**Mouse bronchoalveolar lavage fluid proteins one and three days after intratracheal carbon black instillation**

Mice received a single intratracheal instillation of carbon black nanomaterial (162 µg per animal) or vehicle. Bronchoalveolar lavage fluid was collected one or three days later. Carbon black served in this study as a positive control known to cause lung inflammation. Lavage fluid samples the airway and alveolar lining, so its contents reflect local secretions, cells recruited into the airspaces and proteins that leak in from blood.

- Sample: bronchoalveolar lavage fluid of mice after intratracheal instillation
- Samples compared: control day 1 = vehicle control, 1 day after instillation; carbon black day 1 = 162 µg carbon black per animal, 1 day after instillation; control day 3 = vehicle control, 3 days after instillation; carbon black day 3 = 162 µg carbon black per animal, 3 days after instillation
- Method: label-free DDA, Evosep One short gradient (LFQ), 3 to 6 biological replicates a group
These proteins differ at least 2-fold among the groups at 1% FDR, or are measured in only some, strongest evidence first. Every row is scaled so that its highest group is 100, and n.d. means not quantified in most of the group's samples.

| Symbol | Accession | Protein | control day 1 | carbon black day 1 | control day 3 | carbon black day 3 |
| --- | --- | --- | --- | --- | --- | --- |
| H2bc4/H2bc18/H2bc9/… | Q6ZWY9 | Histone H2B type 1-C/E/G | 3 | 61 | n.d. | 100 |
| Hist1h2ap/Hist1h2ao/Hist1h2an/… | C0HKE9 | Histone H2A type 1-P | 6 | 63 | 6 | 100 |
| H4c1 | P62806 | Histone H4 | 5 | 52 | 7 | 100 |
| Fgb | Q8K0E8 | Fibrinogen beta chain | 3 | 100 | 3 | 6 |
| Pzp | Q61838 | Pregnancy zone protein | 8 | 100 | 6 | 17 |
| Ltf | P08071 | Lactotransferrin | 5 | 100 | 6 | 8 |
| Aldh1a7 | O35945 | Aldehyde dehydrogenase, cytosolic 1 | 100 | 3 | 2 | 31 |
| Lcn2 | P11672 | Neutrophil gelatinase-associated lipocalin | 14 | 100 | 24 | 65 |
| Itih4 | A6X935 | Inter alpha-trypsin inhibitor, heavy chain 4 | 10 | 100 | 7 | 49 |
| Alcam | Q61490 | CD166 antigen | 88 | 8 | 100 | 29 |
| Serping1 | P97290 | Plasma protease C1 inhibitor | 8 | 100 | 17 | 49 |
| Retnla | Q9EP95 | Resistin-like alpha | 16 | 100 | 12 | 49 |
| S100a9 | P31725 | Protein S100-A9 | 17 | 81 | n.d. | 100 |
| Cap1 | P40124 | Adenylyl cyclase-associated protein 1 | 15 | 68 | 8 | 100 |
| Mug1 | P28665 | Murinoglobulin-1 | 22 | 100 | 19 | 23 |
| Pigr | O70570 | Polymeric immunoglobulin receptor | 26 | 73 | 52 | 100 |
| Cfh | P06909 | Complement factor H | 25 | 100 | 16 | 52 |
| Idh1 | O88844 | Isocitrate dehydrogenase [NADP] cytoplasmic | 100 | 26 | 81 | 69 |
| Bpifa1 | P97361 | BPI fold-containing family A member 1 | 90 | n.d. | 100 | 25 |
| Lyz2 | P08905 | Lysozyme C-2 | 83 | 26 | 100 | 59 |
| Sftpa1 | P35242 | Pulmonary surfactant-associated protein A | 74 | 28 | 100 | 59 |
| Myh9 | Q8VDD5 | Myosin-9 | 29 | 100 | 26 | 89 |
| Tpm3 | E9Q7Q3 | Tropomyosin 3, gamma | 47 | 100 | 23 | 93 |
| Fgg | Q8VCM7 | Fibrinogen gamma chain | 26 | 100 | 27 | 25 |
| Chia | Q91XA9 | Acidic mammalian chitinase | 49 | 26 | 100 | 39 |
| Scgb1a1 | Q06318 | Uteroglobin | 69 | 34 | 100 | 44 |
| C5 | P06684 | Complement C5 | 74 | 41 | 100 | 63 |
| Chil3 | O35744 | Chitinase-like protein 3 | 64 | 33 | 99 | 100 |
| C3 | P01027 | Complement C3 | 41 | 100 | 47 | 69 |
| Gc | P21614 | Vitamin D-binding protein | 51 | 100 | 43 | 61 |
| Actg1 | P63260 | Actin, cytoplasmic 2 | 47 | 100 | 57 | 89 |
| Serpinf2 | Q61247 | Alpha-2-antiplasmin | 78 | 100 | 95 | 44 |
| Sftpb | P50405 | Pulmonary surfactant-associated protein B | 84 | 43 | 100 | 60 |

Neutrophil proteins (lactotransferrin, lipocalin-2, S100-A9) and core histones are highest after carbon black. The histones peak at day 3, which fits cell influx and possibly extracellular DNA traps. Plasma proteins such as fibrinogen, pregnancy zone protein, inter-alpha-trypsin inhibitor H4 and murinoglobulin peak at day 1 after exposure, in line with early leakage across the air–blood barrier, while club cell secretory proteins (uteroglobin, BPIFA1) are relatively higher in vehicle controls.